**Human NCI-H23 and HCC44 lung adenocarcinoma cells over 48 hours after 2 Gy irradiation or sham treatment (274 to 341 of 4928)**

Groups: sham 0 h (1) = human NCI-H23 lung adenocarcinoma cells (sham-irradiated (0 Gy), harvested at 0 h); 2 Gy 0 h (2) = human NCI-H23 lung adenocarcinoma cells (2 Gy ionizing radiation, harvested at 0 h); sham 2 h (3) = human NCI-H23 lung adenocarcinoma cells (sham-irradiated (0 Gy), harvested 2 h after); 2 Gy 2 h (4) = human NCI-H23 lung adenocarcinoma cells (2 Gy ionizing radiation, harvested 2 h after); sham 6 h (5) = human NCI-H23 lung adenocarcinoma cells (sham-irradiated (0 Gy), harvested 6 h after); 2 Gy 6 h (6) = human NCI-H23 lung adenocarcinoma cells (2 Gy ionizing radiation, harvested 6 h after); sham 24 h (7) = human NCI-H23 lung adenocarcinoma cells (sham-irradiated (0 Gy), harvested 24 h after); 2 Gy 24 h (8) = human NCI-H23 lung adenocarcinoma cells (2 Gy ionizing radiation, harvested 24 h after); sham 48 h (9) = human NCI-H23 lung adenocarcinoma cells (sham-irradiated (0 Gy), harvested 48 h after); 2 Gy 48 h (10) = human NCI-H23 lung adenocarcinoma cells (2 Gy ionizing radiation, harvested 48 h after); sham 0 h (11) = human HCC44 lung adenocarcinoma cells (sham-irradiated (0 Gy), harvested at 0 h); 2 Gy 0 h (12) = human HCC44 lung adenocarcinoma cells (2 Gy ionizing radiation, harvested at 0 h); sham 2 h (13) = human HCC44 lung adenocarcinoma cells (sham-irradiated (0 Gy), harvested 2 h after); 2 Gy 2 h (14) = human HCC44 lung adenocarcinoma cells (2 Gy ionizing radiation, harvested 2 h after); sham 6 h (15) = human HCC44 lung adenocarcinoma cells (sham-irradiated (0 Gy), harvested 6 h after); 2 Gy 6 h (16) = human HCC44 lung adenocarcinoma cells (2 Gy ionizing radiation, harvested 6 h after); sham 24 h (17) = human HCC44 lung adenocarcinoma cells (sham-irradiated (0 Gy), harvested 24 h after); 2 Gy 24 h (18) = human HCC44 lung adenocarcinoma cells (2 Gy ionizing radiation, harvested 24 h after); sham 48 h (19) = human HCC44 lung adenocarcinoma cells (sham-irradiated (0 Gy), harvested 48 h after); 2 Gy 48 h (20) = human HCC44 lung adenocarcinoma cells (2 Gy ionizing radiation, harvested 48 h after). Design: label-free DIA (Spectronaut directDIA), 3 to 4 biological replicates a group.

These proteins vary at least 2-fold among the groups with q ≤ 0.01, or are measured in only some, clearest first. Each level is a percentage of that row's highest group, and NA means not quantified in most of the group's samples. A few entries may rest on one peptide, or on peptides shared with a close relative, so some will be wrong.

| Gene name | Description | sham 0 h (1) | 2 Gy 0 h (2) | sham 2 h (3) | 2 Gy 2 h (4) | sham 6 h (5) | 2 Gy 6 h (6) | sham 24 h (7) | 2 Gy 24 h (8) | sham 48 h (9) | 2 Gy 48 h (10) | sham 0 h (11) | 2 Gy 0 h (12) | sham 2 h (13) | 2 Gy 2 h (14) | sham 6 h (15) | 2 Gy 6 h (16) | sham 24 h (17) | 2 Gy 24 h (18) | sham 48 h (19) | 2 Gy 48 h (20) |
| --- | --- | --- | --- | --- | --- | --- | --- | --- | --- | --- | --- | --- | --- | --- | --- | --- | --- | --- | --- | --- | --- |
| COL2A1 | Collagen alpha-1(II) chain | 51 | 54 | 22 | 25 | 22 | 22 | 11 | 16 | 6 | 10 | 100 | 73 | 48 | 28 | 51 | 49 | 35 | 36 | 15 | 23 |
| ST3GAL4 | CMP-N-acetylneuraminate-beta-galactosamide-alpha-2,3-sialyltransferase 4 | 24 | 20 | 14 | 18 | 19 | 17 | 15 | 14 | 12 | 14 | 99 | 100 | 81 | 89 | 88 | 92 | 76 | 87 | 78 | 86 |
| MPP1 | 55 kDa erythrocyte membrane protein | 12 | 16 | 11 | 15 | 17 | 17 | 19 | 21 | 17 | 20 | 94 | 95 | 74 | 77 | 75 | 87 | 100 | 98 | 79 | 83 |
| TMEM127 | Transmembrane protein 127 | 100 | 98 | 68 | 80 | 66 | 82 | 74 | 77 | 46 | 58 | 8 | 14 | 8 | 10 | 11 | 12 | 9 | 11 | 8 | 9 |
| AMACR | Alpha-methylacyl-CoA racemase | 100 | 96 | 71 | 83 | 85 | 86 | 81 | 76 | 85 | 81 | 15 | 21 | 12 | 21 | 17 | 19 | 18 | 20 | 21 | 18 |
| SPRY4 | Protein sprouty homolog 4 | 84 | 100 | 84 | 69 | 70 | 77 | 83 | 67 | 68 | 71 | 25 | 26 | 25 | 26 | 27 | 21 | 13 | 14 | 16 | 11 |
| TNFRSF12A | Tumor necrosis factor receptor superfamily member 12A | 27 | 34 | 29 | 29 | 22 | 25 | 20 | 16 | 8 | 9 | 92 | 66 | 70 | 85 | 93 | 100 | 69 | 65 | 76 | 66 |
| ABCC1 | Multidrug resistance-associated protein 1 | 17 | 20 | 15 | 17 | 20 | 17 | 16 | 16 | 21 | 19 | 76 | 72 | 67 | 71 | 71 | 78 | 77 | 82 | 89 | 100 |
| TMCC3 | Transmembrane and coiled-coil domain protein 3 | 20 | 18 | 21 | 19 | 13 | 16 | 17 | 23 | 12 | 10 | 94 | 100 | 84 | 96 | 78 | 85 | 56 | 69 | 67 | 67 |
| FOXP1 | Forkhead box protein P1 | 14 | 11 | 8 | 31 | 14 | 12 | 15 | 8 | 19 | 12 | 73 | 65 | 88 | 80 | 79 | 100 | 71 | 91 | 94 | 71 |
| PSRC1 | Proline/serine-rich coiled-coil protein 1 | 78 | 77 | 93 | 51 | 62 | 63 | 89 | 75 | 46 | 100 | 12 | 17 | 8 | 15 | 14 | 14 | 13 | 15 | 14 | 12 |
| RFLNB | Refilin-B | 15 | 13 | 17 | 15 | 18 | 9 | 9 | 10 | 12 | 12 | 61 | 89 | 75 | 68 | 84 | 100 | 78 | 86 | 87 | 87 |
| PRPF40B | Pre-mRNA-processing factor 40 homolog B | 56 | 54 | 89 | 80 | 74 | 78 | 80 | 96 | 99 | 100 | NA | NA | NA | 17 | 10 | NA | 15 | 7 | 7 | 14 |
| KEAP1 | Kelch-like ECH-associated protein 1 | 81 | 75 | 90 | 100 | 89 | 97 | 76 | 86 | 59 | 65 | 19 | 14 | 25 | 22 | 16 | 24 | 18 | 16 | 11 | 12 |
| LANCL1 | Glutathione S-transferase LANCL1 | 44 | 42 | 52 | 52 | 56 | 67 | 65 | 76 | 100 | 92 | 12 | 12 | 21 | 18 | 17 | 18 | 20 | 20 | 21 | 25 |
| RBM47 | RNA-binding protein 47 | 17 | 14 | 11 | 13 | 14 | 14 | 17 | 18 | 18 | 16 | 50 | 51 | 54 | 51 | 51 | 51 | 67 | 79 | 78 | 100 |
| UPP1 | Uridine phosphorylase 1 | 53 | 55 | 68 | 65 | 60 | 67 | 62 | 71 | 91 | 100 | 19 | 19 | 25 | 25 | 22 | 23 | 19 | 18 | 16 | 19 |
| TXNIP | Thioredoxin-interacting protein | NA | NA | NA | 5 | NA | NA | NA | 2 | 4 | NA | 94 | 100 | 80 | 84 | 73 | 82 | 61 | 73 | 68 | 86 |
| CLMN | Calmin | 57 | 67 | 68 | 67 | 58 | 72 | 65 | 73 | 88 | 100 | 22 | 14 | 25 | 29 | 24 | 25 | 32 | 27 | 43 | 43 |
| ABCG2 | Broad substrate specificity ATP-binding cassette transporter ABCG2 | 98 | 99 | 81 | 84 | 100 | 90 | 73 | 77 | 67 | 60 | 20 | 18 | 17 | 20 | 17 | 19 | 16 | 17 | 14 | 17 |
| UBXN6 | UBX domain-containing protein 6 | 57 | 62 | 50 | 65 | 61 | 60 | 76 | 83 | 100 | 88 | 16 | 12 | 18 | 18 | 13 | 16 | 22 | 21 | 20 | 18 |
| TMEM177 | Transmembrane protein 177 | 100 | 87 | 58 | 68 | 86 | 69 | 69 | 75 | 86 | 75 | 20 | 23 | 17 | 21 | 17 | 21 | 19 | 17 | 19 | 25 |
| SYTL4 | Synaptotagmin-like protein 4 | 16 | 13 | 17 | 18 | 13 | 11 | 13 | 13 | 14 | 10 | 100 | 89 | 75 | 67 | 74 | 66 | 71 | 80 | 58 | 91 |
| DLG3 | Disks large homolog 3 | 6 | 8 | 4 | 4 | 6 | 5 | 10 | 9 | 7 | 8 | 52 | 42 | 57 | 46 | 40 | 43 | 65 | 80 | 94 | 100 |
| FERMT3 | Fermitin family homolog 3 | NA | NA | 7 | NA | 57 | 9 | 34 | NA | 100 | 39 | 89 | 87 | 86 | 90 | 88 | 96 | 100 | 97 | 92 | 95 |
| FKBP7 | Peptidyl-prolyl cis-trans isomerase FKBP7 | 16 | 16 | 11 | 16 | 14 | 10 | 15 | 12 | 14 | 15 | 59 | 58 | 57 | 54 | 62 | 51 | 60 | 67 | 100 | 83 |
| ST3GAL2 | CMP-N-acetylneuraminate-beta-galactosamide-alpha-2,3-sialyltransferase 2 | 17 | 18 | 11 | 17 | 14 | 16 | 16 | 16 | 12 | 20 | 87 | 88 | 75 | 78 | 82 | 83 | 74 | 79 | 77 | 100 |
| ZMIZ1 | Zinc finger MIZ domain-containing protein 1 | 14 | 20 | 26 | 35 | 25 | 23 | 23 | 25 | 26 | 33 | 77 | 86 | 93 | 100 | 95 | 98 | 83 | 89 | 88 | 97 |
| ZHX2 | Zinc fingers and homeoboxes protein 2 | 19 | 19 | 17 | 17 | 19 | 17 | 16 | 16 | 17 | 16 | 81 | 76 | 73 | 77 | 84 | 82 | 79 | 82 | 100 | 97 |
| KDM2A | Lysine-specific demethylase 2A | 100 | 73 | 45 | 49 | 61 | 48 | 45 | 43 | 24 | 21 | 31 | 26 | 19 | 22 | 27 | 24 | 10 | 18 | 8 | 9 |
| SPHK1 | Sphingosine kinase 1 | 15 | 15 | 13 | 23 | 17 | 18 | 10 | 12 | 11 | 12 | 96 | 93 | 98 | 90 | 100 | 90 | 58 | 48 | 37 | 32 |
| EHHADH | Peroxisomal bifunctional enzyme | 19 | 18 | 12 | 17 | 17 | 13 | 15 | 17 | 18 | 17 | 90 | 88 | 80 | 75 | 76 | 84 | 72 | 86 | 76 | 100 |
| EPS8L2 | Epidermal growth factor receptor kinase substrate 8-like protein 2 | 14 | 13 | 16 | 17 | 17 | 16 | 18 | 22 | 25 | 23 | 61 | 77 | 76 | 59 | 64 | 74 | 100 | 85 | 88 | 95 |
| RND3 | Rho-related GTP-binding protein RhoE | 24 | 34 | 33 | 48 | 35 | 27 | 22 | 25 | 12 | 18 | 87 | 77 | 97 | 96 | 98 | 100 | 90 | 96 | 93 | 100 |
| GALNT14 | Polypeptide N-acetylgalactosaminyltransferase 14 | 21 | 19 | 17 | 18 | 18 | 16 | 14 | 12 | 18 | 17 | 100 | 91 | 90 | 78 | 82 | 83 | 68 | 79 | 61 | 70 |
| LSS | Lanosterol synthase | 20 | 20 | 15 | 18 | 19 | 18 | 18 | 19 | 22 | 22 | 62 | 58 | 59 | 59 | 59 | 59 | 64 | 65 | 85 | 100 |
| EPHX4 | Epoxide hydrolase 4 | 10 | 7 | 4 | 10 | 10 | 5 | 9 | 8 | 7 | NA | 89 | 100 | 79 | 79 | 68 | 67 | 60 | 71 | 54 | 77 |
| IGF2R | Cation-independent mannose-6-phosphate receptor | 18 | 21 | 18 | 16 | 17 | 18 | 20 | 20 | 23 | 23 | 96 | 100 | 80 | 80 | 86 | 84 | 87 | 90 | 97 | 87 |
| ALG10 | Dol-P-Glc:Glc(2)Man(9)GlcNAc(2)-PP-Dol alpha-1,2-glucosyltransferase | 100 | 91 | 74 | 81 | 94 | 74 | 76 | 78 | 80 | 69 | 28 | 24 | 23 | 28 | 21 | 22 | 19 | 24 | 18 | 23 |
| P3H2 | Prolyl 3-hydroxylase 2 | 42 | 39 | 30 | 38 | 38 | 36 | 27 | 26 | 13 | 15 | 84 | 77 | 76 | 75 | 81 | 81 | 87 | 100 | 92 | 96 |
| SREBF2 | Sterol regulatory element-binding protein 2 | 5 | 17 | 11 | 28 | 18 | 11 | 14 | 12 | 36 | 23 | 65 | 47 | 68 | 68 | 57 | 58 | 59 | 74 | 87 | 100 |
| SLC22A5 | Organic cation/carnitine transporter 2 | 14 | 18 | 5 | 19 | 17 | 13 | 13 | 13 | NA | NA | 58 | 63 | 51 | 54 | 59 | 60 | 67 | 81 | 89 | 100 |
| DST | Dystonin | 18 | 19 | 21 | 23 | 20 | 22 | 22 | 26 | 27 | 32 | 89 | 85 | 100 | 82 | 86 | 90 | 92 | 93 | 84 | 92 |
| DCBLD1 | Discoidin, CUB and LCCL domain-containing protein 1 | 16 | 11 | 13 | 15 | 15 | 12 | 13 | 15 | 15 | 16 | 89 | 100 | 72 | 85 | 91 | 90 | 79 | 85 | 92 | 86 |
| ADAM12 | Disintegrin and metalloproteinase domain-containing protein 12 | NA | NA | NA | 50 | NA | NA | NA | 48 | NA | 5 | 85 | 87 | 75 | 84 | 86 | 85 | 67 | 82 | 81 | 100 |
| TPM3 | Tropomyosin alpha-3 chain | 64 | 74 | 96 | 72 | 64 | 93 | 96 | 91 | 91 | 100 | 12 | 13 | 11 | 14 | 14 | 11 | 21 | 10 | 20 | 12 |
| KIAA1217 | Sickle tail protein homolog | 18 | 20 | 22 | 23 | 20 | 20 | 21 | 22 | 30 | 32 | 81 | 77 | 96 | 81 | 92 | 90 | 93 | 86 | 100 | 97 |
| DSE | Dermatan-sulfate epimerase | 16 | 14 | 9 | 15 | 16 | 12 | 11 | 14 | 12 | 11 | 100 | 95 | 95 | 96 | 91 | 94 | 65 | 72 | 65 | 68 |
| NOP2 | 28S rRNA (cytosine(4447)-C(5))-methyltransferase | 100 | 57 | 58 | 53 | 57 | 51 | 58 | 53 | 52 | 51 | 12 | 15 | 8 | 8 | 12 | 9 | 8 | 12 | 9 | 10 |
| COMTD1 | Catechol O-methyltransferase domain-containing protein 1 | 15 | 12 | 9 | 15 | 9 | 11 | 10 | 13 | 13 | 16 | 96 | 77 | 68 | 67 | 75 | 69 | 73 | 93 | 90 | 100 |
| RPS6KB2 | Ribosomal protein S6 kinase beta-2 | 43 | 45 | 42 | 44 | 45 | 48 | 60 | 75 | 100 | 84 | 15 | 15 | 17 | 17 | 14 | 16 | 19 | 16 | 18 | 19 |
| MTCL1 | Microtubule cross-linking factor 1 | 17 | 17 | 22 | 21 | 20 | 18 | 17 | 20 | 20 | 25 | 80 | 90 | 98 | 76 | 87 | 100 | 84 | 78 | 80 | 83 |
| ERMP1 | Endoplasmic reticulum metallopeptidase 1 | 19 | 19 | 16 | 16 | 18 | 18 | 17 | 16 | 22 | 22 | 78 | 76 | 65 | 68 | 70 | 75 | 73 | 76 | 95 | 100 |
| MLF2 | Myeloid leukemia factor 2 | 93 | 73 | 71 | 84 | 77 | 64 | 91 | 91 | 92 | 100 | 12 | 13 | 16 | 17 | 13 | 10 | 15 | 14 | 10 | 10 |
| ANKH | Mineralization regulator ANKH | NA | NA | 29 | 40 | 15 | 7 | NA | NA | NA | 6 | 100 | 92 | 79 | 82 | 77 | 87 | 67 | 72 | 65 | 62 |
| ROR1 | Inactive tyrosine-protein kinase transmembrane receptor ROR1 | 21 | 24 | 18 | 24 | 22 | 19 | 16 | 18 | 17 | 22 | 61 | 61 | 57 | 54 | 62 | 64 | 75 | 76 | 86 | 100 |
| GDI1 | Rab GDP dissociation inhibitor alpha | 41 | 44 | 61 | 54 | 43 | 56 | 62 | 74 | 100 | 98 | 11 | 10 | 12 | 12 | 11 | 11 | 15 | 10 | 12 | 11 |
| EMG1 | Ribosomal RNA small subunit methyltransferase NEP1 | 100 | 61 | 77 | 68 | 71 | 68 | 68 | 62 | 53 | 58 | 20 | 23 | 23 | 23 | 25 | 23 | 16 | 19 | 14 | 14 |
| CHST11 | Carbohydrate sulfotransferase 11 | 26 | 27 | 20 | 23 | 22 | 17 | 20 | 21 | 12 | 18 | 100 | 84 | 90 | 85 | 79 | 81 | 49 | 55 | 44 | 51 |
| RECQL | ATP-dependent DNA helicase Q1 | 99 | 82 | 85 | 78 | 87 | 82 | 92 | 89 | 100 | 92 | 24 | 20 | 24 | 24 | 24 | 25 | 22 | 23 | 20 | 22 |
| IGFBP4 | Insulin-like growth factor-binding protein 4 | 19 | 18 | 9 | 16 | 11 | NA | 11 | 7 | NA | 6 | 61 | 54 | 66 | 65 | 74 | 68 | 66 | 89 | 98 | 100 |
| ITPR3 | Inositol 1,4,5-trisphosphate-gated calcium channel ITPR3 | 17 | 16 | 13 | 16 | 17 | 14 | 16 | 17 | 22 | 17 | 100 | 96 | 86 | 83 | 91 | 89 | 75 | 100 | 81 | 98 |
| DHCR24 | Delta(24)-sterol reductase | 20 | 19 | 15 | 18 | 19 | 16 | 14 | 15 | 20 | 18 | 86 | 87 | 78 | 74 | 80 | 75 | 71 | 86 | 71 | 100 |
| ARRB1 | Beta-arrestin-1 | 46 | 47 | 62 | 56 | 61 | 73 | 75 | 82 | 91 | 100 | 12 | 8 | 15 | 15 | 13 | 13 | 17 | 14 | 18 | 21 |
| ESRP2 | Epithelial splicing regulatory protein 2 | 19 | 17 | 17 | 17 | 17 | 17 | 15 | 20 | 20 | 21 | 82 | 75 | 78 | 81 | 77 | 76 | 83 | 84 | 89 | 100 |
| STK11IP | Serine/threonine-protein kinase 11-interacting protein | 21 | 25 | 17 | 22 | 22 | 20 | 18 | 20 | 23 | 20 | 100 | 100 | 76 | 83 | 82 | 82 | 75 | 78 | 71 | 79 |
| RTKN | Rhotekin | 95 | 86 | 77 | 92 | 93 | 97 | 99 | 93 | 100 | 95 | 46 | 15 | 16 | 22 | <1 | 8 | 13 | 10 | 11 | 17 |
| BLVRB | Flavin reductase (NADPH) | 42 | 41 | 55 | 57 | 49 | 59 | 64 | 69 | 87 | 100 | 11 | 9 | 14 | 12 | 12 | 12 | 18 | 12 | 17 | 12 |